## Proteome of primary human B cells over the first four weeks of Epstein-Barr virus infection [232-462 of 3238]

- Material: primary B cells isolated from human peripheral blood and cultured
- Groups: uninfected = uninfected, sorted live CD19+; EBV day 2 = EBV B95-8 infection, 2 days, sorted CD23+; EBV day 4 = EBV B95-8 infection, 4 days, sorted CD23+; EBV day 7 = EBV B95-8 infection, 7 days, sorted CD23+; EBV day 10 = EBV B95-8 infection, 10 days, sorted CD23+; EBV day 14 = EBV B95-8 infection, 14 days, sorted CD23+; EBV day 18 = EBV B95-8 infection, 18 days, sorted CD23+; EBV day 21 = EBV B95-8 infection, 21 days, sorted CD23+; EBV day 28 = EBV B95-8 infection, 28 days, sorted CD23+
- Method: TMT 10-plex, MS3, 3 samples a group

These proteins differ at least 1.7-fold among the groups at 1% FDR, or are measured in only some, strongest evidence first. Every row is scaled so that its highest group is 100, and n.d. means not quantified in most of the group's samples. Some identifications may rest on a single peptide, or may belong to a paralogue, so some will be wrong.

gene	description	organism	uninfected	EBV day 2	EBV day 4	EBV day 7	EBV day 10	EBV day 14	EBV day 18	EBV day 21	EBV day 28
USP18	Ubl carboxyl-terminal hydrolase 18	Homo sapiens	7	59	71	66	72	77	73	76	100
PTMS	Parathymosin	Homo sapiens	6	12	46	88	90	89	90	100	90
FAS	Tumor necrosis factor receptor superfamily member 6	Homo sapiens	13	19	32	59	57	68	74	91	100
BMRF1	DNA polymerase processivity factor BMRF1	Epstein-Barr virus	3	2	2	2	2	5	19	35	100
CEP55	Centrosomal protein of 55 kDa	Homo sapiens	14	19	100	100	81	89	76	84	77
AACS	Acetoacetyl-CoA synthetase	Homo sapiens	18	26	60	71	83	94	98	92	100
CAMK4	Calcium/calmodulin-dependent protein kinase type IV	Homo sapiens	20	13	22	32	38	53	67	89	100
HDHD2	Haloacid dehalogenase-like hydrolase domain-containing protein 2	Homo sapiens	100	61	21	20	20	20	21	20	18
H1-3	Histone H1.3	Homo sapiens	100	51	19	16	16	15	20	17	19
ARHGAP24	Rho GTPase-activating protein 24	Homo sapiens	100	58	25	23	18	16	13	13	12
BCAR1	Breast cancer anti-estrogen resistance protein 1	Homo sapiens	13	11	14	32	48	63	82	98	100
SMTN	Smoothelin	Homo sapiens	9	22	100	90	71	91	60	66	77
CCDC167	Coiled-coil domain-containing protein 167	Homo sapiens	12	36	77	84	86	83	92	100	96
DOP1B	Protein DOP1B	Homo sapiens	100	65	50	35	27	23	18	18	15
IKZF1	DNA-binding protein Ikaros	Homo sapiens	100	61	57	45	34	29	27	26	21
IL4I1	L-amino-acid oxidase	Homo sapiens	13	16	18	37	45	65	69	66	100
MELTF	Melanotransferrin	Homo sapiens	5	9	26	42	62	77	74	84	100
PTCD2	Pentatricopeptide repeat-containing protein 2, mitochondrial	Homo sapiens	13	36	96	100	95	84	87	80	77
PLA2G4A	Cytosolic phospholipase A2	Homo sapiens	17	22	38	52	71	78	89	90	100
SIGLEC5	Sialic acid-binding Ig-like lectin 5	Homo sapiens	100	57	28	21	16	17	13	16	19
HMGA1	High mobility group protein HMG-I/HMG-Y	Homo sapiens	100	67	29	24	21	22	20	20	23
SATB1	DNA-binding protein SATB1	Homo sapiens	36	100	60	42	34	30	22	20	14
TRIP6	Thyroid receptor-interacting protein 6	Homo sapiens	19	49	87	97	100	97	86	89	94
PRKCB	Protein kinase C beta type	Homo sapiens	100	56	34	31	31	30	31	27	25
MAP3K20	Mitogen-activated protein kinase kinase kinase 20	Homo sapiens	20	38	90	100	95	98	94	91	82
SPECC1	Cytospin-B	Homo sapiens	31	18	34	67	87	92	95	97	100
NRGN	Neurogranin	Homo sapiens	15	7	83	100	69	55	57	45	50
CASP6	Caspase-6	Homo sapiens	17	43	62	75	87	87	100	88	80
LGALS3	Galectin-3	Homo sapiens	13	21	19	32	59	62	70	82	100
ALDH9A1	4-trimethylaminobutyraldehyde dehydrogenase	Homo sapiens	100	51	26	23	23	22	27	25	26
DNAJC3	DnaJ homolog subfamily C member 3	Homo sapiens	13	30	34	40	56	63	80	82	100
PDIA5	Protein disulfide-isomerase A5	Homo sapiens	16	27	34	54	74	84	96	100	78
PSMB6	Proteasome subunit beta type-6	Homo sapiens	17	76	100	82	77	79	71	68	65
CORO2B	Coronin-2B	Homo sapiens	100	43	15	12	12	10	6	7	8
NUCB2	Nucleobindin-2	Homo sapiens	15	12	32	55	81	86	97	100	92
NQO1	NAD(P)H dehydrogenase [quinone] 1	Homo sapiens	8	10	29	41	58	66	67	76	100
PGM2	Phosphopentomutase	Homo sapiens	100	59	25	21	21	20	19	19	18
PYCR2	Pyrroline-5-carboxylate reductase 2	Homo sapiens	21	68	100	80	85	91	95	97	98
CHMP1B	Charged multivesicular body protein 1b	Homo sapiens	100	55	27	24	25	24	26	24	23
FBXO5	F-box only protein 5	Homo sapiens	11	15	95	100	81	94	69	87	69
PAXX	Protein PAXX	Homo sapiens	100	60	34	31	25	24	24	26	22
EZH2	Histone-lysine N-methyltransferase EZH2	Homo sapiens	19	32	91	100	86	92	86	90	89
RMDN2	Regulator of microtubule dynamics protein 2	Homo sapiens	100	62	30	16	13	12	11	9	9
IL16	Pro-interleukin-16	Homo sapiens	100	88	43	36	35	31	32	28	22
TXNDC5	Thioredoxin domain-containing protein 5	Homo sapiens	13	11	16	28	48	63	100	82	94
CENPI	Centromere protein I	Homo sapiens	12	20	97	87	88	92	88	100	82
NIBAN3	Protein Niban 3	Homo sapiens	100	40	35	36	25	19	16	13	11
CD55	Complement decay-accelerating factor	Homo sapiens	68	100	48	29	21	23	20	20	20
COA7	Cytochrome c oxidase assembly factor 7	Homo sapiens	19	70	100	95	88	78	70	70	62
RACGAP1	Rac GTPase-activating protein 1	Homo sapiens	10	7	100	71	58	51	50	61	61
CD22	B-cell receptor CD22	Homo sapiens	100	75	37	31	27	24	26	24	22
MDM1	Nuclear protein MDM1	Homo sapiens	100	56	27	27	28	28	30	31	29
NCAPH2	Condensin-2 complex subunit H2	Homo sapiens	16	20	100	91	80	74	72	77	71
MYO1F	Unconventional myosin-If	Homo sapiens	100	54	37	29	28	22	24	18	18
TBC1D8B	TBC1 domain family member 8B	Homo sapiens	19	28	64	86	100	95	89	77	80
HECA	Headcase protein homolog	Homo sapiens	100	48	31	28	27	22	23	18	18
NSMCE4A	Non-structural maintenance of chromosomes element 4 homolog A	Homo sapiens	100	26	20	27	32	37	37	37	39
KIF2C	Kinesin-like protein KIF2C	Homo sapiens	13	10	100	87	75	64	62	66	60
AVEN	Cell death regulator Aven	Homo sapiens	22	40	67	81	92	86	100	88	89
LYZ	Lysozyme C	Homo sapiens	100	23	15	6	5	4	1	4	4
KNSTRN	Small kinetochore-associated protein	Homo sapiens	11	21	100	83	70	62	58	76	63
ADA	Adenosine deaminase	Homo sapiens	23	19	32	58	70	79	100	97	89
PCLAF	PCNA-associated factor	Homo sapiens	6	7	100	79	55	66	45	70	34
H1-2	Histone H1.2	Homo sapiens	100	53	14	15	13	16	17	16	21
CKS2	Cyclin-dependent kinases regulatory subunit 2	Homo sapiens	10	22	100	82	56	60	53	69	50
TMT1A	Thiol S-methyltransferase TMT1A	Homo sapiens	100	51	12	9	8	9	8	8	9
MZB1	Marginal zone B- and B1-cell-specific protein	Homo sapiens	16	13	18	35	59	67	93	82	100
MASTL	Serine/threonine-protein kinase greatwall	Homo sapiens	13	22	100	78	65	63	64	67	64
ZNF22	Zinc finger protein 22	Homo sapiens	100	56	18	19	19	19	19	17	18
ENOSF1	Mitochondrial enolase superfamily member 1	Homo sapiens	23	21	41	67	79	86	100	90	96
PAK1	Serine/threonine-protein kinase PAK 1	Homo sapiens	30	22	42	71	82	89	100	97	84
IRF8	Interferon regulatory factor 8	Homo sapiens	100	74	43	41	35	31	28	25	17
TECPR1	Tectonin beta-propeller repeat-containing protein 1	Homo sapiens	100	44	18	15	18	21	27	23	25
CYP51A1	Lanosterol 14-alpha demethylase	Homo sapiens	14	86	81	99	92	100	88	85	97
DNAJC1	DnaJ homolog subfamily C member 1	Homo sapiens	17	29	47	62	79	83	100	93	83
FOCAD	Focadhesin	Homo sapiens	24	41	69	86	91	90	100	90	96
DEFA3	Neutrophil defensin 3	Homo sapiens	100	12	8	4	3	4	4	5	4
PLEKHG1	Pleckstrin homology domain-containing family G member 1	Homo sapiens	100	51	26	24	22	19	13	14	12
TEC	Tyrosine-protein kinase Tec	Homo sapiens	25	28	46	73	84	85	87	92	100
RRM2	Ribonucleoside-diphosphate reductase subunit M2	Homo sapiens	10	15	94	84	75	82	70	97	100
PLOD1	Procollagen-lysine,2-oxoglutarate 5-dioxygenase 1	Homo sapiens	14	51	64	73	82	96	90	85	100
CHAF1B	Chromatin assembly factor 1 subunit B	Homo sapiens	10	19	100	92	70	72	57	65	55
ARHGDIB	Rho GDP-dissociation inhibitor 2	Homo sapiens	100	57	33	32	31	29	28	25	23
HMGN1	Non-histone chromosomal protein HMG-14	Homo sapiens	100	61	24	22	21	21	23	21	23
SYNE2	Nesprin-2	Homo sapiens	36	22	37	46	55	66	84	88	100
DESI1	Desumoylating isopeptidase 1	Homo sapiens	19	100	95	73	65	73	72	89	92
NEIL1	Endonuclease 8-like 1	Homo sapiens	100	46	18	15	15	12	13	11	9
SIAE	Sialate O-acetylesterase	Homo sapiens	24	12	35	54	62	84	97	100	87
SLC1A4	Neutral amino acid transporter A	Homo sapiens	18	41	77	69	78	89	97	89	100
EBF1	Transcription factor COE1	Homo sapiens	100	65	33	30	26	23	19	18	21
CCND2	G1/S-specific cyclin-D2	Homo sapiens	6	62	73	82	87	99	77	100	82
IRF4	Interferon regulatory factor 4	Homo sapiens	20	35	53	55	65	75	94	100	95
TXN	Thioredoxin	Homo sapiens	24	39	75	83	83	88	100	95	82
ZWINT	Outer kinetochore KNL1 complex subunit ZWINT	Homo sapiens	7	18	100	94	59	99	60	91	57
NCAPG2	Condensin-2 complex subunit G2	Homo sapiens	17	20	100	92	78	85	74	78	73
CD38	ADP-ribosyl cyclase/cyclic ADP-ribose hydrolase 1	Homo sapiens	22	19	35	49	64	70	100	91	90
ATAD5	ATPase family AAA domain-containing protein 5	Homo sapiens	13	24	100	97	66	69	54	70	64
IFIT1	Antiviral innate immune response effector IFIT1	Homo sapiens	14	60	90	100	89	73	72	75	74
PLEKHA2	Pleckstrin homology domain-containing family A member 2	Homo sapiens	100	51	30	25	25	20	22	19	17
IQGAP2	Ras GTPase-activating-like protein IQGAP2	Homo sapiens	34	23	39	59	75	85	100	91	86
POLA2	DNA polymerase alpha subunit B	Homo sapiens	14	32	100	91	73	82	62	72	60
CKAP2	Cytoskeleton-associated protein 2	Homo sapiens	16	17	100	86	63	61	56	67	57
STK39	STE20/SPS1-related proline-alanine-rich protein kinase	Homo sapiens	100	68	52	39	28	25	23	21	20
PLEKHF2	Pleckstrin homology domain-containing family F member 2	Homo sapiens	100	60	37	39	38	31	29	24	25
MCM3	DNA replication licensing factor MCM3	Homo sapiens	23	24	100	90	83	69	67	68	65
HMGCS1	Hydroxymethylglutaryl-CoA synthase, cytoplasmic	Homo sapiens	12	100	58	52	37	36	26	27	33
RPL22L1	Ribosomal protein eL22-like	Homo sapiens	15	70	100	78	64	61	43	60	59
PLEKHA1	Pleckstrin homology domain-containing family A member 1	Homo sapiens	100	53	21	16	14	14	11	10	11
BZW2	eIF5-mimic protein 1	Homo sapiens	48	100	92	56	43	30	26	24	22
UBAP2	Ubiquitin-associated protein 2	Homo sapiens	17	59	100	87	74	74	62	72	66
GTSE1	G2 and S phase-expressed protein 1	Homo sapiens	7	13	92	100	63	67	53	92	58
PSMB5	Proteasome subunit beta type-5	Homo sapiens	18	71	100	76	76	73	76	83	79
UBE2S	Ubiquitin-conjugating enzyme E2 S	Homo sapiens	7	39	100	62	56	52	38	60	40
PTPRJ	Receptor-type tyrosine-protein phosphatase eta	Homo sapiens	100	41	25	24	22	20	19	18	15
GNA13	Guanine nucleotide-binding protein subunit alpha-13	Homo sapiens	100	43	26	18	18	19	20	19	19
ENGASE	Cytosolic endo-beta-N-acetylglucosaminidase	Homo sapiens	100	51	27	22	20	21	23	21	21
CENPU	Centromere protein U	Homo sapiens	14	25	100	94	88	88	82	98	89
USP24	Ubiquitin carboxyl-terminal hydrolase 24	Homo sapiens	100	71	44	32	30	28	30	29	29
CR1	Complement receptor type 1	Homo sapiens	100	75	59	56	45	37	28	25	23
CTPS1	CTP synthase 1	Homo sapiens	25	54	100	90	91	86	87	92	86
BCL11A	BCL11 transcription factor A	Homo sapiens	100	69	52	45	37	30	28	26	22
LCMT2	tRNA wybutosine-synthesizing protein 4	Homo sapiens	19	79	100	81	71	74	62	69	61
MACROH2A1	Core histone macro-H2A.1	Homo sapiens	100	62	38	32	32	32	32	29	30
ARHGEF18	Rho guanine nucleotide exchange factor 18	Homo sapiens	100	58	32	29	29	27	28	23	22
CYBB	NADPH oxidase 2	Homo sapiens	100	51	29	22	22	19	22	18	21
LGALS1	Galectin-1	Homo sapiens	38	16	17	36	51	82	97	98	100
CD19	B-lymphocyte antigen CD19	Homo sapiens	100	86	55	38	32	25	18	21	17
SRC	Proto-oncogene tyrosine-protein kinase Src	Homo sapiens	21	37	60	76	79	79	97	97	100
WDR37	WD repeat-containing protein 37	Homo sapiens	100	64	29	25	28	25	27	29	26
DOCK11	Dedicator of cytokinesis protein 11	Homo sapiens	100	54	31	26	26	23	24	22	25
BIN1	Myc box-dependent-interacting protein 1	Homo sapiens	100	48	41	36	31	27	25	23	18
STX3	Syntaxin-3	Homo sapiens	84	100	61	35	34	26	18	18	19
CNTNAP1	Contactin-associated protein 1	Homo sapiens	8	13	22	31	43	54	64	79	100
STMN1	Stathmin	Homo sapiens	19	22	89	96	100	84	82	78	89
STAT1	Signal transducer and activator of transcription 1-alpha/beta	Homo sapiens	21	42	56	73	82	84	91	100	93
LAMP3	Lysosome-associated membrane glycoprotein 3	Homo sapiens	10	51	73	95	80	100	94	98	88
ZNF512	Zinc finger protein 512	Homo sapiens	100	55	23	25	28	24	28	24	26
AASS	Alpha-aminoadipic semialdehyde synthase, mitochondrial	Homo sapiens	100	70	41	30	26	25	22	19	21
DTL	Denticleless protein homolog	Homo sapiens	10	22	100	56	46	38	32	48	35
AIDA	Axin interactor, dorsalization-associated protein	Homo sapiens	100	45	34	30	29	28	28	25	24
TXNIP	Thioredoxin-interacting protein	Homo sapiens	100	44	48	39	38	36	38	32	24
ABRAXAS1	BRCA1-A complex subunit Abraxas 1	Homo sapiens	100	63	40	40	38	33	34	32	29
ATP2A2	Sarcoplasmic/endoplasmic reticulum calcium ATPase 2	Homo sapiens	28	47	70	75	83	90	98	95	100
WDR76	WD repeat-containing protein 76	Homo sapiens	14	20	100	70	79	85	59	74	77
STARD10	START domain-containing protein 10	Homo sapiens	100	58	24	23	22	22	25	25	29
VAMP2	Vesicle-associated membrane protein 2	Homo sapiens	100	70	24	17	21	22	24	20	25
LDLR	Low-density lipoprotein receptor	Homo sapiens	9	78	66	78	67	92	67	100	82
SLC7A1	High affinity cationic amino acid transporter 1	Homo sapiens	15	74	100	77	62	59	44	53	59
BAG2	BAG family molecular chaperone regulator 2	Homo sapiens	26	43	70	95	96	98	93	100	92
CHAF1A	Chromatin assembly factor 1 subunit A	Homo sapiens	15	28	100	94	80	80	63	69	67
RGL2	Ral guanine nucleotide dissociation stimulator-like 2	Homo sapiens	100	52	16	12	15	16	17	13	16
FANCD2	Fanconi anemia group D2 protein	Homo sapiens	14	17	100	69	66	58	57	59	60
MTFR2	Mitochondrial fission regulator 2	Homo sapiens	15	35	100	91	74	84	67	81	77
ITPRIP	Inositol 1,4,5-trisphosphate receptor-interacting protein	Homo sapiens	100	49	25	22	24	21	20	22	20
FAM107B	Protein FAM107B	Homo sapiens	100	99	61	45	40	35	29	27	21
EML4	Echinoderm microtubule-associated protein-like 4	Homo sapiens	100	65	32	26	23	23	23	24	23
PAX5	Paired box protein Pax-5	Homo sapiens	100	60	34	29	26	24	22	23	25
MARCKSL1	MARCKS-related protein	Homo sapiens	21	100	79	55	47	43	36	36	34
HELLS	Lymphoid-specific helicase	Homo sapiens	13	21	100	89	63	73	60	75	57
CAPG	Macrophage-capping protein	Homo sapiens	100	48	24	21	23	20	20	18	16
AHNAK	Neuroblast differentiation-associated protein AHNAK	Homo sapiens	100	32	15	17	19	20	25	26	29
CCDC88A	Girdin	Homo sapiens	25	29	54	71	89	89	98	94	100
FAM111B	Serine protease FAM111B	Homo sapiens	13	12	100	63	47	40	32	41	27
GPHN	Gephyrin	Homo sapiens	25	38	60	76	85	91	94	100	99
NFATC2	Nuclear factor of activated T-cells, cytoplasmic 2	Homo sapiens	100	61	43	44	41	36	29	26	25
POLA1	DNA polymerase alpha catalytic subunit	Homo sapiens	17	32	100	81	68	60	62	66	58
ADK	Adenosine kinase	Homo sapiens	100	61	37	32	30	29	28	26	23
CKS1B	Cyclin-dependent kinases regulatory subunit 1	Homo sapiens	11	33	100	73	61	78	59	61	74
GALM	Galactose mutarotase	Homo sapiens	100	43	21	19	21	22	27	26	24
PHYKPL	5-phosphohydroxy-L-lysine phospho-lyase	Homo sapiens	100	53	26	22	25	30	29	27	29
RCSD1	CapZ-interacting protein	Homo sapiens	100	59	35	35	34	26	28	24	27
GIMAP8	GTPase IMAP family member 8	Homo sapiens	14	25	46	67	81	90	100	79	86
TIPIN	TIMELESS-interacting protein	Homo sapiens	12	36	100	71	49	48	41	53	44
SRR	Serine racemase	Homo sapiens	23	21	57	73	84	84	92	90	100
LMNA	Prelamin-A/C	Homo sapiens	32	22	19	35	55	79	80	100	96
PECR	Peroxisomal trans-2-enoyl-CoA reductase	Homo sapiens	100	46	20	26	33	35	43	41	42
HMGN3	High mobility group nucleosome-binding domain-containing protein 3	Homo sapiens	100	31	18	21	20	17	22	22	21
TIMELESS	Protein timeless homolog	Homo sapiens	16	27	100	68	53	48	42	53	39
CRYL1	Lambda-crystallin homolog	Homo sapiens	100	50	20	21	24	29	35	39	48
FABP5	Fatty acid-binding protein 5	Homo sapiens	20	47	100	88	85	75	70	62	51
CEP57	Centrosomal protein of 57 kDa	Homo sapiens	100	59	31	28	28	30	28	29	30
BLLF1	Envelope glycoprotein GP350	Epstein-Barr virus	6	100	55	31	19	20	14	23	22
CFAP418	Cilia- and flagella-associated protein 418	Homo sapiens	100	67	50	45	40	33	29	28	25
SLC25A17	Peroxisomal membrane protein PMP34	Homo sapiens	18	57	100	90	85	89	91	85	92
OSBPL3	Oxysterol-binding protein-related protein 3	Homo sapiens	37	29	42	65	79	91	94	96	100
NSD2	Histone-lysine N-methyltransferase NSD2	Homo sapiens	22	30	100	91	88	81	81	90	90
KMO	Kynurenine 3-monooxygenase	Homo sapiens	100	71	34	27	22	18	17	19	20
FKBP11	Peptidyl-prolyl cis-trans isomerase FKBP11	Homo sapiens	12	39	59	65	71	76	100	78	92
ACACA	Acetyl-CoA carboxylase 1	Homo sapiens	23	61	100	98	88	85	74	75	79
VAT1	Synaptic vesicle membrane protein VAT-1 homolog	Homo sapiens	100	49	31	27	26	23	16	17	21
CENPM	Centromere protein M	Homo sapiens	14	39	100	81	71	72	61	73	70
DCXR	L-xylulose reductase	Homo sapiens	100	71	43	33	30	28	28	28	25
TSTD1	Thiosulfate:glutathione sulfurtransferase	Homo sapiens	100	49	23	23	27	28	31	29	25
TGFBR2	TGF-beta receptor type-2	Homo sapiens	100	52	32	25	19	13	10	9	9
FCHO1	F-BAR domain only protein 1	Homo sapiens	100	55	45	41	36	35	35	32	29
OPTN	Optineurin	Homo sapiens	39	27	46	70	82	93	97	98	100
C19orf53	Leydig cell tumor 10 kDa protein homolog	Homo sapiens	100	64	30	28	26	27	28	28	27
SLC20A1	Sodium-dependent phosphate transporter 1	Homo sapiens	8	53	100	79	57	53	43	62	75
DGKE	Diacylglycerol kinase epsilon	Homo sapiens	26	53	77	78	85	84	87	84	100
MCM5	DNA replication licensing factor MCM5	Homo sapiens	25	27	100	90	82	71	67	71	61
EIF2AK2	Interferon-induced, double-stranded RNA-activated protein kinase	Homo sapiens	24	61	99	95	96	96	96	100	100
NIBAN1	Protein Niban 1	Homo sapiens	32	19	25	38	51	78	92	100	95
BCL2L11	Bcl-2-like protein 11	Homo sapiens	100	47	14	10	10	12	15	14	14
MORC3	MORC family CW-type zinc finger protein 3	Homo sapiens	100	65	43	37	34	32	31	29	28
ALDH2	Aldehyde dehydrogenase, mitochondrial	Homo sapiens	33	23	23	42	64	72	100	90	80
POC1B	POC1 centriolar protein homolog B	Homo sapiens	100	50	31	24	25	25	27	25	26
POMP	Proteasome maturation protein	Homo sapiens	15	78	92	91	85	90	73	100	91
AFF4	AF4/FMR2 family member 4	Homo sapiens	100	62	34	29	29	29	26	24	26
PSMG2	Proteasome assembly chaperone 2	Homo sapiens	22	45	100	83	82	74	75	74	81
MYH3	Myosin-3	Homo sapiens	7	32	100	89	88	95	80	72	69
SNRK	SNF-related serine/threonine-protein kinase	Homo sapiens	100	66	36	34	32	30	26	29	29
ARHGAP4	Rho GTPase-activating protein 4	Homo sapiens	100	59	37	34	35	32	34	30	30
SSBP3	Single-stranded DNA-binding protein 3	Homo sapiens	44	21	42	54	62	75	75	87	100
AGO1	Protein argonaute-1	Homo sapiens	100	63	34	33	30	29	32	29	28
BARD1	BRCA1-associated RING domain protein 1	Homo sapiens	16	27	100	77	75	66	61	73	65
FGR	Tyrosine-protein kinase Fgr	Homo sapiens	100	84	54	41	34	29	28	26	25
CLSPN	Claspin	Homo sapiens	11	26	100	72	54	57	45	65	63
ARHGAP18	Rho GTPase-activating protein 18	Homo sapiens	29	24	38	55	70	79	91	92	100
FAM53B	Protein FAM53B	Homo sapiens	100	48	36	30	24	21	20	19	16
LRRC58	Leucine-rich repeat-containing protein 58	Homo sapiens	17	64	100	54	29	26	18	17	16
DUSP5	Dual specificity protein phosphatase 5	Homo sapiens	17	82	82	88	92	100	88	87	62
ABAT	4-aminobutyrate aminotransferase, mitochondrial	Homo sapiens	100	52	22	20	15	12	14	12	13
CEP120	Centrosomal protein of 120 kDa	Homo sapiens	100	55	26	27	27	28	30	28	30
NME4	Nucleoside diphosphate kinase, mitochondrial	Homo sapiens	26	35	59	68	74	83	95	100	99
CRLF3	Cytokine receptor-like factor 3	Homo sapiens	100	56	35	28	28	27	29	26	29
YWHAZ	14-3-3 protein zeta/delta	Homo sapiens	100	79	42	35	34	33	33	32	31
FILIP1L	Filamin A-interacting protein 1-like	Homo sapiens	14	12	40	53	72	78	71	88	100
CENPE	Centromere-associated protein E	Homo sapiens	17	25	100	79	71	72	65	90	66
CEMIP2	Cell surface hyaluronidase CEMIP2	Homo sapiens	100	49	30	29	28	26	31	29	33
MX1	Interferon-induced GTP-binding protein Mx1	Homo sapiens	13	48	83	89	79	79	92	100	82
CAST	Calpastatin	Homo sapiens	100	54	34	32	32	31	33	29	31